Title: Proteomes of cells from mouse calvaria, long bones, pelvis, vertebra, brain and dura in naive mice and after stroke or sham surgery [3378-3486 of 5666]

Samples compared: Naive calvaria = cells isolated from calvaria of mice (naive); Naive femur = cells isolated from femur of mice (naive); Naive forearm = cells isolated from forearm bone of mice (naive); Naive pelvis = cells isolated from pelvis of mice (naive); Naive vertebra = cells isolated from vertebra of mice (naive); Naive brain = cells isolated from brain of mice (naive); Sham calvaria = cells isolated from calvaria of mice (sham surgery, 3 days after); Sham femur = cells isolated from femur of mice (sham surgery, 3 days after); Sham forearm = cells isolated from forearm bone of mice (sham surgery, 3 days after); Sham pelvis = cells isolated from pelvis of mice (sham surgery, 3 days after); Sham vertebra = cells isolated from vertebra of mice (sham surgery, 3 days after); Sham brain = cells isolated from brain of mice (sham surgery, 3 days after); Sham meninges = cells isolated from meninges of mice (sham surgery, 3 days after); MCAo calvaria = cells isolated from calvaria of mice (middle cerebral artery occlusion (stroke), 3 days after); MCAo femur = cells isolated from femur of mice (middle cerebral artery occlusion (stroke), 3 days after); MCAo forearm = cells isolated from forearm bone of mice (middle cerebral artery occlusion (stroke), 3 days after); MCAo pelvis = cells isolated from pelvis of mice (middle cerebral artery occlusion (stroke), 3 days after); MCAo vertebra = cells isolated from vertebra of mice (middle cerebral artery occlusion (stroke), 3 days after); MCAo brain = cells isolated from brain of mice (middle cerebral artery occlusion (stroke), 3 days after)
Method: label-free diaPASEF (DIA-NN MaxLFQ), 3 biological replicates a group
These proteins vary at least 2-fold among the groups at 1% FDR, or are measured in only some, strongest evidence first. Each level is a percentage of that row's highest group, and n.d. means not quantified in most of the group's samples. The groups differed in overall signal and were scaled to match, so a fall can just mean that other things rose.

gene,name,Naive calvaria,Naive femur,Naive forearm,Naive pelvis,Naive vertebra,Naive brain,Sham calvaria,Sham femur,Sham forearm,Sham pelvis,Sham vertebra,Sham brain,Sham meninges,MCAo calvaria,MCAo femur,MCAo forearm,MCAo pelvis,MCAo vertebra,MCAo brain
Marf1,Meiosis regulator and mRNA stability factor 1,40,46,44,40,54,100,21,47,40,46,36,72,n.d.,34,53,44,43,42,47
Eci2,Enoyl-CoA delta isomerase 2,39,50,49,51,90,61,33,41,47,58,71,69,100,50,45,45,46,78,74
Cavin3,Caveolae-associated protein 3,n.d.,n.d.,n.d.,n.d.,100,n.d.,n.d.,n.d.,20,26,82,n.d.,n.d.,n.d.,n.d.,n.d.,n.d.,88,n.d.
Psmd10,26S proteasome non-ATPase regulatory subunit 10,83,61,72,62,64,33,96,73,95,81,74,n.d.,54,82,78,75,100,77,39
Numb,Protein numb homolog,35,47,43,48,37,100,59,61,67,59,57,94,n.d.,n.d.,35,61,56,47,93
Ccdc190,Coiled-coil domain-containing protein 190,23,29,27,26,31,100,n.d.,46,50,35,47,n.d.,n.d.,47,n.d.,55,30,39,78
Bri3bp,BRI3-binding protein,28,44,43,46,51,91,n.d.,46,51,48,61,100,n.d.,n.d.,59,69,66,53,66
Ran,GTP-binding nuclear protein Ran,87,67,73,68,60,52,76,91,90,65,70,48,43,100,46,66,74,77,40
Cd151,CD151 antigen,n.d.,32,n.d.,n.d.,33,57,n.d.,26,42,39,100,63,92,n.d.,n.d.,33,24,62,68
Sec63,Translocation protein SEC63 homolog,62,45,49,56,51,30,67,50,67,58,54,37,100,58,39,36,39,57,45
Pacsin2,Protein kinase C and casein kinase substrate in neurons protein 2,46,63,61,60,54,63,55,59,55,49,49,58,36,46,47,57,50,46,100
Fmo2,Dimethylaniline monooxygenase [N-oxide-forming] 2,n.d.,n.d.,23,n.d.,56,n.d.,n.d.,57,19,38,51,n.d.,100,n.d.,n.d.,n.d.,n.d.,47,n.d.
Bax,Apoptosis regulator BAX,58,74,70,70,59,28,50,54,59,53,57,48,64,59,100,72,70,59,64
Gstz1,Maleylacetoacetate isomerase,49,35,37,39,77,100,35,36,33,42,56,71,64,42,31,38,38,63,84
Poglut1,Protein O-glucosyltransferase 1,n.d.,34,44,39,47,39,n.d.,29,32,39,39,38,100,n.d.,33,32,23,43,27
Aifm3,Apoptosis-inducing factor 3,n.d.,n.d.,n.d.,n.d.,n.d.,100,n.d.,n.d.,n.d.,n.d.,n.d.,78,n.d.,n.d.,n.d.,26,n.d.,n.d.,51
Ccdc9,Coiled-coil domain-containing protein 9,43,69,62,64,42,25,100,87,85,73,61,69,n.d.,n.d.,40,72,49,35,63
Ccdc25,Coiled-coil domain-containing protein 25,66,100,95,98,69,50,n.d.,78,94,71,79,n.d.,n.d.,85,79,93,91,98,46
Slc7a8,Large neutral amino acids transporter small subunit 2,n.d.,12,n.d.,23,18,75,n.d.,n.d.,n.d.,n.d.,n.d.,100,n.d.,n.d.,n.d.,n.d.,n.d.,36,64
Mospd2,Motile sperm domain-containing protein 2,61,41,48,52,50,25,61,48,51,48,56,84,100,83,76,52,62,56,34
Guf1,"Translation factor Guf1, mitochondrial",n.d.,59,n.d.,75,85,86,n.d.,57,n.d.,34,64,60,n.d.,n.d.,84,43,38,100,77
Cab39l,Calcium-binding protein 39-like,55,45,45,52,51,100,45,58,57,55,54,73,27,53,31,50,61,64,86
Gucy1a2,Guanylate cyclase,n.d.,n.d.,n.d.,n.d.,n.d.,100,n.d.,31,n.d.,33,n.d.,88,n.d.,n.d.,n.d.,n.d.,n.d.,n.d.,82
Wdfy3,WD repeat and FYVE domain-containing protein 3,n.d.,18,n.d.,n.d.,n.d.,100,n.d.,21,26,20,30,76,n.d.,n.d.,n.d.,n.d.,21,26,45
Rbp4,Retinol-binding protein 4,n.d.,n.d.,n.d.,n.d.,n.d.,n.d.,100,15,n.d.,n.d.,26,n.d.,72,71,48,19,28,31,n.d.
Psmd7,26S proteasome non-ATPase regulatory subunit 7,42,47,54,47,42,37,42,40,50,47,44,32,26,40,100,55,55,47,48
Arrb2,Beta-arrestin-2,100,81,84,88,85,n.d.,78,88,73,78,76,n.d.,n.d.,89,44,75,79,76,n.d.
Selenom,Selenoprotein M,33,36,35,27,51,61,25,32,56,38,47,72,100,49,n.d.,25,28,43,90
Taf1,Transcription initiation factor TFIID subunit 1,50,22,26,29,28,19,100,53,29,30,37,37,77,53,22,27,31,48,27
Heatr3,HEAT repeat-containing protein 3,68,100,85,84,70,n.d.,n.d.,75,81,69,52,34,n.d.,48,84,71,73,55,27
Irs1,Insulin receptor substrate 1,n.d.,50,44,40,28,n.d.,n.d.,74,100,73,67,n.d.,n.d.,n.d.,n.d.,36,29,23,n.d.
Rhoa,Transforming protein RhoA,54,67,71,64,60,68,82,80,95,93,79,35,33,47,62,74,74,60,100
Acbd3,Golgi resident protein GCP60,90,75,55,53,48,39,100,63,75,60,76,30,n.d.,67,74,70,81,71,38
Ebp,"3-beta-hydroxysteroid-Delta(8),Delta(7)-isomerase",49,23,35,26,32,22,100,25,39,23,51,28,90,42,22,21,26,41,n.d.
Zfp292,Zinc finger protein 292,71,55,43,48,37,n.d.,n.d.,33,33,n.d.,45,n.d.,n.d.,100,n.d.,34,33,57,n.d.
Rftn1,Raftlin,49,39,41,43,40,n.d.,n.d.,39,36,34,32,n.d.,n.d.,n.d.,100,43,41,35,n.d.
Gmppb,Mannose-1-phosphate guanylyltransferase catalytic subunit beta,54,30,41,35,31,49,42,43,48,45,50,28,32,59,100,53,51,47,40
Mxra7,Matrix-remodeling-associated protein 7,n.d.,n.d.,n.d.,n.d.,29,27,n.d.,n.d.,n.d.,n.d.,23,48,100,n.d.,n.d.,n.d.,n.d.,n.d.,40
Treml1,Trem-like transcript 1 protein,52,86,100,61,58,n.d.,40,90,100,81,62,n.d.,n.d.,38,54,69,47,46,n.d.
Zfp809,Zinc finger protein 809,78,56,84,73,69,100,59,57,74,69,65,30,n.d.,n.d.,37,67,70,59,37
Fkbp1b,Peptidyl-prolyl cis-trans isomerase FKBP1B,n.d.,n.d.,n.d.,36,n.d.,40,n.d.,45,47,15,27,63,n.d.,n.d.,n.d.,n.d.,n.d.,n.d.,100
Cars2,"Probable cysteine--tRNA ligase, mitochondrial",n.d.,38,50,n.d.,68,100,n.d.,28,38,24,96,39,n.d.,n.d.,n.d.,18,37,57,69
Daam1,Disheveled-associated activator of morphogenesis 1,n.d.,38,46,29,62,100,n.d.,35,41,47,45,71,n.d.,n.d.,58,61,43,45,73
Vps41,Vacuolar protein sorting-associated protein 41 homolog,n.d.,40,26,44,31,71,n.d.,22,16,27,20,100,n.d.,n.d.,36,48,54,31,42
Tuba8,Tubulin alpha-8 chain,37,51,47,50,46,100,33,56,41,49,48,88,n.d.,50,72,69,58,59,68
Gtf3c3,"General transcription factor IIIC, polypeptide 3",28,75,59,79,61,16,n.d.,64,45,66,48,n.d.,92,n.d.,100,42,46,43,n.d.
Arhgdia,Rho GDP-dissociation inhibitor 1,78,62,72,67,57,72,74,100,97,78,89,94,32,87,40,82,98,79,65
Akap5,A-kinase anchor protein 5,n.d.,n.d.,n.d.,n.d.,n.d.,41,n.d.,n.d.,n.d.,n.d.,n.d.,88,n.d.,n.d.,n.d.,n.d.,n.d.,n.d.,100
Tmed9,Transmembrane emp24 domain-containing protein 9,86,78,77,73,79,36,74,79,95,89,85,35,79,84,70,82,100,69,46
Tagln,Transgelin,93,n.d.,n.d.,36,91,n.d.,100,n.d.,21,43,59,32,81,39,85,16,32,96,n.d.
Ufm1,Ubiquitin-fold modifier 1,42,62,55,62,45,52,31,55,38,39,39,65,25,68,43,44,56,41,100
Prc1,Protein regulator of cytokinesis 1,88,100,96,100,90,21,49,68,64,66,57,55,54,44,71,70,77,66,37
Polr1c,DNA-directed RNA polymerases I and III subunit RPAC1,79,93,100,81,78,38,49,88,77,93,57,32,n.d.,77,68,92,89,68,n.d.
Uba1,Ubiquitin-like modifier-activating enzyme 1,61,60,65,62,52,91,53,71,75,69,60,100,35,65,39,89,78,63,87
Colec12,Collectin-12,n.d.,n.d.,18,n.d.,20,n.d.,n.d.,n.d.,24,n.d.,24,n.d.,100,n.d.,n.d.,24,n.d.,n.d.,n.d.
Commd2,COMM domain-containing protein 2,85,91,99,88,94,100,n.d.,65,64,68,54,32,38,57,70,59,100,67,74
Top2b,DNA topoisomerase 2-beta,95,68,86,77,82,35,68,90,87,88,82,56,84,77,40,100,96,93,34
Elmo1,Engulfment and cell motility protein 1,67,50,56,52,46,54,100,71,64,61,70,42,38,80,70,72,75,70,46
Mcu,"Calcium uniporter protein, mitochondrial",55,28,40,31,59,100,80,43,43,50,64,97,78,57,39,36,50,84,76
Acly,ATP-citrate synthase,51,33,38,36,41,85,49,39,39,37,42,73,100,49,42,42,46,43,53
Rps2,Small ribosomal subunit protein uS5,86,45,55,47,55,31,60,72,62,46,62,49,46,67,42,62,61,100,31
Eif4ebp2,Eukaryotic translation initiation factor 4E-binding protein 2,29,70,56,62,61,29,56,100,100,79,54,28,n.d.,36,n.d.,27,35,36,56
Chtop,Chromatin target of PRMT1 protein,n.d.,16,32,n.d.,28,n.d.,n.d.,86,100,67,67,n.d.,n.d.,n.d.,n.d.,69,n.d.,n.d.,n.d.
Samsn1,SAM domain-containing protein SAMSN-1,33,57,51,49,47,n.d.,50,70,89,100,78,n.d.,n.d.,56,50,65,67,50,n.d.
Cavin2,Caveolae-associated protein 2,44,56,65,24,99,n.d.,n.d.,19,52,30,82,27,100,n.d.,81,60,19,83,51
Ppp6r1,Serine/threonine-protein phosphatase 6 regulatory subunit 1,53,96,87,85,79,42,52,100,98,97,79,40,n.d.,58,46,90,83,59,47
Hip1,Huntingtin-interacting protein 1,58,64,52,51,52,76,n.d.,45,42,47,43,100,90,n.d.,84,55,46,32,95
Rmdn1,Regulator of microtubule dynamics protein 1,56,47,44,44,100,83,53,39,23,51,84,65,74,n.d.,55,37,41,100,61
Vkorc1l1,Vitamin K epoxide reductase complex subunit 1-like protein 1,n.d.,22,25,25,30,57,15,33,41,32,46,56,37,24,100,39,38,42,48
Cd300lf,CMRF35-like molecule 1,41,52,47,33,41,n.d.,100,72,75,96,75,n.d.,n.d.,n.d.,43,57,58,46,n.d.
Nudt2,Bis(5'-nucleosyl)-tetraphosphatase [asymmetrical],40,39,39,48,58,100,57,42,34,41,39,89,n.d.,44,74,39,32,45,81
Rexo1,RNA exonuclease 1 homolog,n.d.,n.d.,n.d.,n.d.,19,n.d.,n.d.,n.d.,n.d.,n.d.,24,n.d.,n.d.,n.d.,n.d.,n.d.,n.d.,100,n.d.
Pik3cg,"Phosphatidylinositol 4,5-bisphosphate 3-kinase catalytic subunit gamma isoform",43,n.d.,28,40,18,19,100,26,32,32,32,n.d.,n.d.,40,75,33,40,34,n.d.
Comtd1,Catechol O-methyltransferase domain-containing protein 1,50,36,34,42,52,81,61,37,33,32,48,100,43,42,51,67,41,49,91
Cpsf6,Cleavage and polyadenylation specificity factor subunit 6,67,86,87,80,73,n.d.,48,70,78,82,60,65,42,64,100,80,83,65,28
Cldn11,Claudin-11,n.d.,n.d.,n.d.,n.d.,14,70,n.d.,n.d.,n.d.,n.d.,64,100,39,n.d.,n.d.,n.d.,n.d.,20,89
Gpr108,Protein GPR108,23,66,52,50,36,n.d.,n.d.,100,91,63,81,n.d.,n.d.,n.d.,43,91,75,22,n.d.
Fdx1,"Adrenodoxin, mitochondrial",n.d.,27,29,30,54,39,n.d.,39,19,29,41,55,94,n.d.,51,43,40,49,100
Agpat3,1-acyl-sn-glycerol-3-phosphate acyltransferase gamma,n.d.,n.d.,n.d.,45,34,100,n.d.,n.d.,n.d.,n.d.,29,88,67,n.d.,n.d.,n.d.,n.d.,36,55
Ighd,Immunoglobulin heavy constant delta,17,38,33,36,31,n.d.,50,46,50,44,41,n.d.,n.d.,80,100,54,75,62,n.d.
Cdh12,Cadherin-12,n.d.,n.d.,9,n.d.,n.d.,35,n.d.,n.d.,n.d.,n.d.,n.d.,25,n.d.,100,9,n.d.,17,32,49
Pepd,Xaa-Pro dipeptidase,56,32,41,43,42,55,73,35,38,35,33,41,100,72,63,42,48,46,36
Rap1gap2,Rap1 GTPase-activating protein 2,n.d.,31,37,29,31,75,71,39,46,43,33,90,n.d.,n.d.,33,35,33,37,100
Rnps1,RNA-binding protein with serine-rich domain 1,41,66,63,67,52,33,n.d.,100,88,85,69,27,55,27,45,68,77,66,33
Acacb,Acetyl-CoA carboxylase 2,n.d.,100,82,85,49,n.d.,n.d.,94,54,52,29,n.d.,n.d.,n.d.,n.d.,n.d.,n.d.,42,n.d.
Hbb-b2,Hemoglobin subunit beta-2,39,86,66,59,39,n.d.,20,32,52,33,28,n.d.,38,100,26,50,29,28,n.d.
Psmc4,26S proteasome regulatory subunit 6B,52,64,60,58,49,43,58,64,67,63,48,50,31,62,100,59,54,45,61
Nt5dc2,5'-nucleotidase domain-containing 2,39,29,26,40,35,n.d.,61,28,28,30,35,n.d.,100,n.d.,n.d.,26,33,32,n.d.
Armc10,Armadillo repeat-containing protein 10,50,35,44,31,34,75,n.d.,32,32,41,47,100,54,38,38,40,43,54,60
Rb1,Retinoblastoma-associated protein,72,100,73,74,53,n.d.,n.d.,66,64,58,48,n.d.,n.d.,n.d.,62,68,75,56,n.d.
Tbl2,Transducin beta-like protein 2,40,29,23,25,35,24,100,22,30,23,25,23,55,49,33,29,32,30,15
Ddx41,Probable ATP-dependent RNA helicase DDX41,n.d.,37,36,38,28,n.d.,n.d.,32,33,26,25,n.d.,n.d.,n.d.,28,28,33,45,100
Nme3,Nucleoside diphosphate kinase 3,77,48,47,63,73,81,77,32,35,39,42,44,100,41,37,30,33,47,46
Ikzf3,Zinc finger protein Aiolos,90,64,100,67,48,21,n.d.,73,52,52,28,n.d.,n.d.,n.d.,n.d.,40,38,n.d.,n.d.
Cbfb,Core-binding factor subunit beta,46,61,70,58,52,100,46,76,69,68,48,n.d.,n.d.,39,77,60,65,57,n.d.
Chst12,Carbohydrate sulfotransferase 12,n.d.,32,44,40,46,n.d.,100,51,49,52,60,n.d.,n.d.,39,41,36,41,45,n.d.
Chlsn,Cholesin,n.d.,52,48,40,30,n.d.,n.d.,59,100,63,92,n.d.,n.d.,80,74,86,86,49,n.d.
Col5a2,Collagen alpha-2(V) chain,18,n.d.,n.d.,n.d.,n.d.,n.d.,100,n.d.,n.d.,n.d.,n.d.,n.d.,n.d.,78,n.d.,n.d.,n.d.,n.d.,n.d.
Fcho1,F-BAR domain only protein 1,n.d.,68,72,65,53,n.d.,n.d.,54,52,56,47,30,n.d.,n.d.,100,50,51,46,29
Fbp1,"Fructose-1,6-bisphosphatase 1",n.d.,29,n.d.,38,100,n.d.,n.d.,49,45,56,48,n.d.,n.d.,n.d.,45,55,38,n.d.,n.d.
Dera,Deoxyribose-phosphate aldolase,46,26,28,32,27,n.d.,33,27,25,25,24,n.d.,n.d.,44,33,25,39,38,100
Trir,Telomerase RNA component interacting RNase,27,40,47,44,33,n.d.,n.d.,77,71,49,32,n.d.,n.d.,29,100,41,30,28,n.d.
Ermp1,Endoplasmic reticulum metallopeptidase 1,98,73,75,73,87,46,65,84,78,77,89,48,98,88,62,74,100,100,39
Fam3c,Protein FAM3C,78,71,70,73,83,35,100,62,72,64,57,50,85,73,49,78,72,54,39
Rtn4ip1,"NAD(P)H oxidoreductase RTN4IP1, mitochondrial",n.d.,n.d.,30,n.d.,96,77,n.d.,n.d.,n.d.,45,62,97,n.d.,n.d.,n.d.,27,44,100,62
Taco1,Translational activator of cytochrome c oxidase 1,n.d.,35,39,43,100,81,50,33,36,45,72,57,40,n.d.,44,41,46,63,88
Bag3,BAG family molecular chaperone regulator 3,n.d.,n.d.,36,34,81,n.d.,n.d.,35,54,37,91,42,100,n.d.,n.d.,31,37,99,48
Spock2,Testican-2,n.d.,n.d.,n.d.,n.d.,n.d.,51,67,n.d.,n.d.,n.d.,18,93,n.d.,45,n.d.,n.d.,n.d.,n.d.,100
Plscr3,Phospholipid scramblase 3,n.d.,27,n.d.,39,39,100,n.d.,42,49,35,41,85,n.d.,n.d.,n.d.,n.d.,n.d.,n.d.,73